Proteome of human mesenchymal stem cells overexpressing wild-type or M207T CDK4 during early adipogenic induction

Human mesenchymal stem cells were engineered to overexpress either wild-type cyclin-dependent kinase 4 or a point-mutant form (M207T), or left as controls. They were sampled at the start of adipogenic induction and one day later. CDK4 partners with D-type cyclins to drive cells through G1 and has also been implicated in switching on adipogenic programmes.

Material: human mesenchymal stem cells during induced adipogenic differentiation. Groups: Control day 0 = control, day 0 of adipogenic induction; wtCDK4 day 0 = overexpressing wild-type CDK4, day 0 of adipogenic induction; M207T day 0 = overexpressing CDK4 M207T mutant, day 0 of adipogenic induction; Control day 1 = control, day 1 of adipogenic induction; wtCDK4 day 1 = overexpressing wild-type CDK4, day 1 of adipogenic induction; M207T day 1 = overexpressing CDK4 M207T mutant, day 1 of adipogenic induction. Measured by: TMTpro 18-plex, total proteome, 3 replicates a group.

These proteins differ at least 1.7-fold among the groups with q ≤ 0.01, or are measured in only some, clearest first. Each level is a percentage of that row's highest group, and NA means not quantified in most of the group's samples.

• PTPRD [P23468] | Control day 0 = 9, wtCDK4 day 0 = 8, M207T day 0 = 9, Control day 1 = 100, wtCDK4 day 1 = 60, M207T day 1 = 52
• COL2A1 [P02458] | Control day 0 = 21, wtCDK4 day 0 = 26, M207T day 0 = 31, Control day 1 = 59, wtCDK4 day 1 = 87, M207T day 1 = 100
• SYT11 [Q9BT88] | Control day 0 = 38, wtCDK4 day 0 = 35, M207T day 0 = 32, Control day 1 = 100, wtCDK4 day 1 = 82, M207T day 1 = 74
• CRISPLD2 [Q9H0B8] | Control day 0 = 24, wtCDK4 day 0 = 27, M207T day 0 = 34, Control day 1 = 60, wtCDK4 day 1 = 100, M207T day 1 = 98
• MMP3 [P08254] | Control day 0 = 44, wtCDK4 day 0 = 74, M207T day 0 = 100, Control day 1 = 29, wtCDK4 day 1 = 35, M207T day 1 = 42
• SLC16A6 [O15403] | Control day 0 = 23, wtCDK4 day 0 = 26, M207T day 0 = 39, Control day 1 = 37, wtCDK4 day 1 = 61, M207T day 1 = 100
• CMIP [Q8IY22] | Control day 0 = 42, wtCDK4 day 0 = 53, M207T day 0 = 52, Control day 1 = 96, wtCDK4 day 1 = 100, M207T day 1 = 98
• SCD [O00767] | Control day 0 = 36, wtCDK4 day 0 = 34, M207T day 0 = 30, Control day 1 = 100, wtCDK4 day 1 = 53, M207T day 1 = 53
• GAS1 [P54826] | Control day 0 = 26, wtCDK4 day 0 = 36, M207T day 0 = 42, Control day 1 = 62, wtCDK4 day 1 = 100, M207T day 1 = 96
• PDGFRA [P16234] | Control day 0 = 54, wtCDK4 day 0 = 54, M207T day 0 = 55, Control day 1 = 95, wtCDK4 day 1 = 99, M207T day 1 = 100
• LRP12 [Q9Y561] | Control day 0 = 50, wtCDK4 day 0 = 48, M207T day 0 = 41, Control day 1 = 100, wtCDK4 day 1 = 77, M207T day 1 = 80
• SP110 [Q9HB58] | Control day 0 = 100, wtCDK4 day 0 = 84, M207T day 0 = 76, Control day 1 = 54, wtCDK4 day 1 = 48, M207T day 1 = 46
• CDK4 [P11802] | Control day 0 = 42, wtCDK4 day 0 = 81, M207T day 0 = 63, Control day 1 = 43, wtCDK4 day 1 = 100, M207T day 1 = 65
• TAX1BP1 [Q86VP1] | Control day 0 = 46, wtCDK4 day 0 = 45, M207T day 0 = 45, Control day 1 = 100, wtCDK4 day 1 = 89, M207T day 1 = 84
• VEGFC [P49767] | Control day 0 = 80, wtCDK4 day 0 = 90, M207T day 0 = 100, Control day 1 = 39, wtCDK4 day 1 = 51, M207T day 1 = 52
• APLP2 [Q06481] | Control day 0 = 49, wtCDK4 day 0 = 47, M207T day 0 = 46, Control day 1 = 100, wtCDK4 day 1 = 89, M207T day 1 = 80
• CXCL5 [P42830] | Control day 0 = 60, wtCDK4 day 0 = 91, M207T day 0 = 100, Control day 1 = 40, wtCDK4 day 1 = 70, M207T day 1 = 83
• ACSL5 [Q9ULC5] | Control day 0 = 96, wtCDK4 day 0 = 96, M207T day 0 = 100, Control day 1 = 42, wtCDK4 day 1 = 55, M207T day 1 = 54
• ATF3 [P18847] | Control day 0 = 41, wtCDK4 day 0 = 67, M207T day 0 = 94, Control day 1 = 24, wtCDK4 day 1 = 77, M207T day 1 = 100
• LGALS9 [O00182] | Control day 0 = 100, wtCDK4 day 0 = 67, M207T day 0 = 61, Control day 1 = 60, wtCDK4 day 1 = 42, M207T day 1 = 40
• TGFBR2 [P37173] | Control day 0 = 56, wtCDK4 day 0 = 50, M207T day 0 = 45, Control day 1 = 100, wtCDK4 day 1 = 80, M207T day 1 = 75
• CFAP410 [O43822] | Control day 0 = 44, wtCDK4 day 0 = 53, M207T day 0 = 56, Control day 1 = 66, wtCDK4 day 1 = 100, M207T day 1 = 92
• FILIP1L [Q4L180] | Control day 0 = 100, wtCDK4 day 0 = 92, M207T day 0 = 80, Control day 1 = 59, wtCDK4 day 1 = 58, M207T day 1 = 54
• MFAP3 [P55082] | Control day 0 = 43, wtCDK4 day 0 = 43, M207T day 0 = 45, Control day 1 = 100, wtCDK4 day 1 = 95, M207T day 1 = 84
• SERPINB2 [P05120] | Control day 0 = 57, wtCDK4 day 0 = 75, M207T day 0 = 100, Control day 1 = 46, wtCDK4 day 1 = 68, M207T day 1 = 69
• LRRC15 [Q8TF66] | Control day 0 = 55, wtCDK4 day 0 = 66, M207T day 0 = 100, Control day 1 = 45, wtCDK4 day 1 = 55, M207T day 1 = 63
• ZNF106 [Q9H2Y7] | Control day 0 = 99, wtCDK4 day 0 = 100, M207T day 0 = 77, Control day 1 = 45, wtCDK4 day 1 = 56, M207T day 1 = 53
• RSAD2 [Q8WXG1] | Control day 0 = 81, wtCDK4 day 0 = 92, M207T day 0 = 100, Control day 1 = 45, wtCDK4 day 1 = 57, M207T day 1 = 61
• CXCL10 [P02778] | Control day 0 = 64, wtCDK4 day 0 = 75, M207T day 0 = 100, Control day 1 = 38, wtCDK4 day 1 = 57, M207T day 1 = 59
• PARP12 [Q9H0J9] | Control day 0 = 100, wtCDK4 day 0 = 95, M207T day 0 = 88, Control day 1 = 57, wtCDK4 day 1 = 60, M207T day 1 = 61
• ADAMTS4 [O75173] | Control day 0 = 51, wtCDK4 day 0 = 53, M207T day 0 = 58, Control day 1 = 81, wtCDK4 day 1 = 100, M207T day 1 = 97
• CYP19A1 [P11511] | Control day 0 = 53, wtCDK4 day 0 = 47, M207T day 0 = 59, Control day 1 = 100, wtCDK4 day 1 = 83, M207T day 1 = 92
• GABARAPL2 [P60520] | Control day 0 = 55, wtCDK4 day 0 = 54, M207T day 0 = 52, Control day 1 = 93, wtCDK4 day 1 = 100, M207T day 1 = 96
• TNFAIP3 [P21580] | Control day 0 = 55, wtCDK4 day 0 = 65, M207T day 0 = 70, Control day 1 = 72, wtCDK4 day 1 = 100, M207T day 1 = 99
• CEP85 [Q6P2H3] | Control day 0 = 53, wtCDK4 day 0 = 60, M207T day 0 = 46, Control day 1 = 100, wtCDK4 day 1 = 45, M207T day 1 = 33
• ANTXR1 [Q9H6X2] | Control day 0 = 54, wtCDK4 day 0 = 61, M207T day 0 = 61, Control day 1 = 88, wtCDK4 day 1 = 95, M207T day 1 = 100
• AHCYL2 [Q96HN2] | Control day 0 = 50, wtCDK4 day 0 = 52, M207T day 0 = 56, Control day 1 = 89, wtCDK4 day 1 = 100, M207T day 1 = 96
• RRAD [P55042] | Control day 0 = 64, wtCDK4 day 0 = 87, M207T day 0 = 100, Control day 1 = 40, wtCDK4 day 1 = 67, M207T day 1 = 84
• SP100 [P23497] | Control day 0 = 100, wtCDK4 day 0 = 84, M207T day 0 = 78, Control day 1 = 70, wtCDK4 day 1 = 54, M207T day 1 = 51
• SERPINB7 [O75635] | Control day 0 = 56, wtCDK4 day 0 = 85, M207T day 0 = 100, Control day 1 = 36, wtCDK4 day 1 = 49, M207T day 1 = 82
• MROH1 [Q8NDA8] | Control day 0 = 50, wtCDK4 day 0 = 55, M207T day 0 = 65, Control day 1 = 41, wtCDK4 day 1 = 87, M207T day 1 = 100
• PHC2 [Q8IXK0] | Control day 0 = 73, wtCDK4 day 0 = 61, M207T day 0 = 44, Control day 1 = 100, wtCDK4 day 1 = 47, M207T day 1 = 36
• HAS1 [Q92839] | Control day 0 = 56, wtCDK4 day 0 = 63, M207T day 0 = 87, Control day 1 = 64, wtCDK4 day 1 = 88, M207T day 1 = 100
• EPSTI1 [Q96J88] | Control day 0 = 100, wtCDK4 day 0 = 85, M207T day 0 = 78, Control day 1 = 56, wtCDK4 day 1 = 57, M207T day 1 = 53
• MYO10 [Q9HD67] | Control day 0 = 82, wtCDK4 day 0 = 87, M207T day 0 = 100, Control day 1 = 56, wtCDK4 day 1 = 88, M207T day 1 = 94
• SPRY1 [O43609] | Control day 0 = 48, wtCDK4 day 0 = 50, M207T day 0 = 49, Control day 1 = 100, wtCDK4 day 1 = 87, M207T day 1 = 77
• SERINC3 [Q13530] | Control day 0 = 59, wtCDK4 day 0 = 54, M207T day 0 = 60, Control day 1 = 100, wtCDK4 day 1 = 85, M207T day 1 = 91
• TNFRSF10D [Q9UBN6] | Control day 0 = 45, wtCDK4 day 0 = 44, M207T day 0 = 53, Control day 1 = 100, wtCDK4 day 1 = 88, M207T day 1 = 89
• CDCP1 [Q9H5V8] | Control day 0 = 81, wtCDK4 day 0 = 81, M207T day 0 = 100, Control day 1 = 51, wtCDK4 day 1 = 75, M207T day 1 = 79
• IFI44 [Q8TCB0] | Control day 0 = 100, wtCDK4 day 0 = 96, M207T day 0 = 93, Control day 1 = 54, wtCDK4 day 1 = 57, M207T day 1 = 52
• PLPP3 [O14495] | Control day 0 = 53, wtCDK4 day 0 = 52, M207T day 0 = 70, Control day 1 = 73, wtCDK4 day 1 = 89, M207T day 1 = 100
• PIP5K1A [Q99755] | Control day 0 = 98, wtCDK4 day 0 = 100, M207T day 0 = 94, Control day 1 = 50, wtCDK4 day 1 = 68, M207T day 1 = 74
• FGF2 [P09038] | Control day 0 = 87, wtCDK4 day 0 = 83, M207T day 0 = 100, Control day 1 = 52, wtCDK4 day 1 = 68, M207T day 1 = 65
• ITM2B [Q9Y287] | Control day 0 = 62, wtCDK4 day 0 = 57, M207T day 0 = 61, Control day 1 = 94, wtCDK4 day 1 = 97, M207T day 1 = 100
• IGFBP4 [P22692] | Control day 0 = 54, wtCDK4 day 0 = 56, M207T day 0 = 52, Control day 1 = 100, wtCDK4 day 1 = 78, M207T day 1 = 86
• TRIM27 [P14373] | Control day 0 = 49, wtCDK4 day 0 = 52, M207T day 0 = 45, Control day 1 = 100, wtCDK4 day 1 = 85, M207T day 1 = 90
• IFI44L [Q53G44] | Control day 0 = 100, wtCDK4 day 0 = 85, M207T day 0 = 85, Control day 1 = 69, wtCDK4 day 1 = 47, M207T day 1 = 43
• PLAU [P00749] | Control day 0 = 73, wtCDK4 day 0 = 87, M207T day 0 = 100, Control day 1 = 52, wtCDK4 day 1 = 67, M207T day 1 = 71
• SEMA7A [O75326] | Control day 0 = 100, wtCDK4 day 0 = 89, M207T day 0 = 87, Control day 1 = 62, wtCDK4 day 1 = 57, M207T day 1 = 55
• PTGES [O14684] | Control day 0 = 46, wtCDK4 day 0 = 49, M207T day 0 = 75, Control day 1 = 48, wtCDK4 day 1 = 80, M207T day 1 = 100
• MCFD2 [Q8NI22] | Control day 0 = 50, wtCDK4 day 0 = 56, M207T day 0 = 60, Control day 1 = 74, wtCDK4 day 1 = 88, M207T day 1 = 100
• GPT2 [Q8TD30] | Control day 0 = 96, wtCDK4 day 0 = 100, M207T day 0 = 95, Control day 1 = 58, wtCDK4 day 1 = 70, M207T day 1 = 73
• PDCD4 [Q53EL6] | Control day 0 = 60, wtCDK4 day 0 = 60, M207T day 0 = 55, Control day 1 = 100, wtCDK4 day 1 = 79, M207T day 1 = 79
• LOXL1 [Q08397] | Control day 0 = 100, wtCDK4 day 0 = 74, M207T day 0 = 73, Control day 1 = 68, wtCDK4 day 1 = 51, M207T day 1 = 55
• PTGS2 [P35354] | Control day 0 = 51, wtCDK4 day 0 = 73, M207T day 0 = 100, Control day 1 = 45, wtCDK4 day 1 = 60, M207T day 1 = 74
• GABARAPL1 [Q9H0R8] | Control day 0 = 57, wtCDK4 day 0 = 55, M207T day 0 = 59, Control day 1 = 90, wtCDK4 day 1 = 100, M207T day 1 = 100
• SGMS2 [Q8NHU3] | Control day 0 = 49, wtCDK4 day 0 = 52, M207T day 0 = 48, Control day 1 = 100, wtCDK4 day 1 = 59, M207T day 1 = 52
• MAML3 [Q96JK9] | Control day 0 = 52, wtCDK4 day 0 = 51, M207T day 0 = 45, Control day 1 = 58, wtCDK4 day 1 = 82, M207T day 1 = 100
• MAFF [Q9ULX9] | Control day 0 = 93, wtCDK4 day 0 = 98, M207T day 0 = 100, Control day 1 = 58, wtCDK4 day 1 = 70, M207T day 1 = 69
• LOXL3 [P58215] | Control day 0 = 100, wtCDK4 day 0 = 86, M207T day 0 = 79, Control day 1 = 64, wtCDK4 day 1 = 63, M207T day 1 = 57
• SDC4 [P31431] | Control day 0 = 58, wtCDK4 day 0 = 77, M207T day 0 = 83, Control day 1 = 57, wtCDK4 day 1 = 91, M207T day 1 = 100
• DDR2 [Q16832] | Control day 0 = 62, wtCDK4 day 0 = 57, M207T day 0 = 61, Control day 1 = 100, wtCDK4 day 1 = 88, M207T day 1 = 90
• TMEM59 [Q9BXS4] | Control day 0 = 58, wtCDK4 day 0 = 59, M207T day 0 = 55, Control day 1 = 100, wtCDK4 day 1 = 76, M207T day 1 = 74
• PPP6R2 [O75170] | Control day 0 = 55, wtCDK4 day 0 = 61, M207T day 0 = 74, Control day 1 = 62, wtCDK4 day 1 = 93, M207T day 1 = 100
• CEP44 [Q9C0F1] | Control day 0 = 72, wtCDK4 day 0 = 77, M207T day 0 = 54, Control day 1 = 100, wtCDK4 day 1 = 63, M207T day 1 = 51
• NFKBIZ [Q9BYH8] | Control day 0 = 53, wtCDK4 day 0 = 74, M207T day 0 = 100, Control day 1 = 50, wtCDK4 day 1 = 88, M207T day 1 = 98
• FAM171A1 [Q5VUB5] | Control day 0 = 63, wtCDK4 day 0 = 60, M207T day 0 = 54, Control day 1 = 100, wtCDK4 day 1 = 86, M207T day 1 = 80
• WLS [Q5T9L3] | Control day 0 = 76, wtCDK4 day 0 = 81, M207T day 0 = 100, Control day 1 = 47, wtCDK4 day 1 = 74, M207T day 1 = 91
• DAP [P51397] | Control day 0 = 66, wtCDK4 day 0 = 58, M207T day 0 = 52, Control day 1 = 86, wtCDK4 day 1 = 96, M207T day 1 = 100
• CTSS [P25774] | Control day 0 = 74, wtCDK4 day 0 = 94, M207T day 0 = 100, Control day 1 = 55, wtCDK4 day 1 = 67, M207T day 1 = 70
• SLC20A1 [Q8WUM9] | Control day 0 = 60, wtCDK4 day 0 = 57, M207T day 0 = 51, Control day 1 = 100, wtCDK4 day 1 = 78, M207T day 1 = 72
• RBM3 [P98179] | Control day 0 = 100, wtCDK4 day 0 = 80, M207T day 0 = 72, Control day 1 = 68, wtCDK4 day 1 = 58, M207T day 1 = 50
• PLAT [P00750] | Control day 0 = 59, wtCDK4 day 0 = 59, M207T day 0 = 57, Control day 1 = 87, wtCDK4 day 1 = 98, M207T day 1 = 100
• TGFBR3 [Q03167] | Control day 0 = 83, wtCDK4 day 0 = 66, M207T day 0 = 54, Control day 1 = 100, wtCDK4 day 1 = 79, M207T day 1 = 72
• NEFM [P07197] | Control day 0 = 55, wtCDK4 day 0 = 80, M207T day 0 = 93, Control day 1 = 77, wtCDK4 day 1 = 92, M207T day 1 = 100
• CCDC71L [Q8N9Z2] | Control day 0 = 96, wtCDK4 day 0 = 100, M207T day 0 = 92, Control day 1 = 58, wtCDK4 day 1 = 56, M207T day 1 = 54
• GLIPR1 [P48060] | Control day 0 = 82, wtCDK4 day 0 = 87, M207T day 0 = 100, Control day 1 = 52, wtCDK4 day 1 = 66, M207T day 1 = 76
• DUSP11 [O75319] | Control day 0 = 90, wtCDK4 day 0 = 100, M207T day 0 = 83, Control day 1 = 56, wtCDK4 day 1 = 61, M207T day 1 = 65
• WNT5A [P41221] | Control day 0 = 56, wtCDK4 day 0 = 65, M207T day 0 = 86, Control day 1 = 67, wtCDK4 day 1 = 92, M207T day 1 = 100
• MGAT4B [Q9UQ53] | Control day 0 = 63, wtCDK4 day 0 = 67, M207T day 0 = 75, Control day 1 = 55, wtCDK4 day 1 = 72, M207T day 1 = 100
• HTRA3 [P83110] | Control day 0 = 54, wtCDK4 day 0 = 66, M207T day 0 = 74, Control day 1 = 56, wtCDK4 day 1 = 85, M207T day 1 = 100
• KCNJ15 [Q99712] | Control day 0 = 72, wtCDK4 day 0 = 90, M207T day 0 = 100, Control day 1 = 54, wtCDK4 day 1 = 73, M207T day 1 = 75
• TNFRSF1B [P20333] | Control day 0 = 53, wtCDK4 day 0 = 66, M207T day 0 = 56, Control day 1 = 100, wtCDK4 day 1 = 79, M207T day 1 = 75
• PMAIP1 [Q13794] | Control day 0 = 93, wtCDK4 day 0 = 96, M207T day 0 = 100, Control day 1 = 55, wtCDK4 day 1 = 86, M207T day 1 = 90
• SLC7A2 [P52569] | Control day 0 = 55, wtCDK4 day 0 = 73, M207T day 0 = 73, Control day 1 = 94, wtCDK4 day 1 = 100, M207T day 1 = 93
• DECR2 [Q9NUI1] | Control day 0 = 61, wtCDK4 day 0 = 56, M207T day 0 = 60, Control day 1 = 98, wtCDK4 day 1 = 100, M207T day 1 = 92
• PNPLA4 [P41247] | Control day 0 = 55, wtCDK4 day 0 = 58, M207T day 0 = 68, Control day 1 = 68, wtCDK4 day 1 = 85, M207T day 1 = 100
• TNFRSF1A [P19438] | Control day 0 = 64, wtCDK4 day 0 = 57, M207T day 0 = 58, Control day 1 = 100, wtCDK4 day 1 = 85, M207T day 1 = 80
• ARHGAP29 [Q52LW3] | Control day 0 = 100, wtCDK4 day 0 = 96, M207T day 0 = 76, Control day 1 = 86, wtCDK4 day 1 = 65, M207T day 1 = 58
• RUNX1 [Q01196] | Control day 0 = 76, wtCDK4 day 0 = 95, M207T day 0 = 100, Control day 1 = 57, wtCDK4 day 1 = 87, M207T day 1 = 87

CDK4 itself is about twice as high in wild-type overexpressing cells as in controls, with the M207T line intermediate. The strongest differences fall at day 1: PTPRD and stearoyl-CoA desaturase (SCD) peak in control cells and are lower in both overexpressing lines. Interferon-induced proteins such as RSAD2 and CXCL10 are highest in M207T cells at day 0.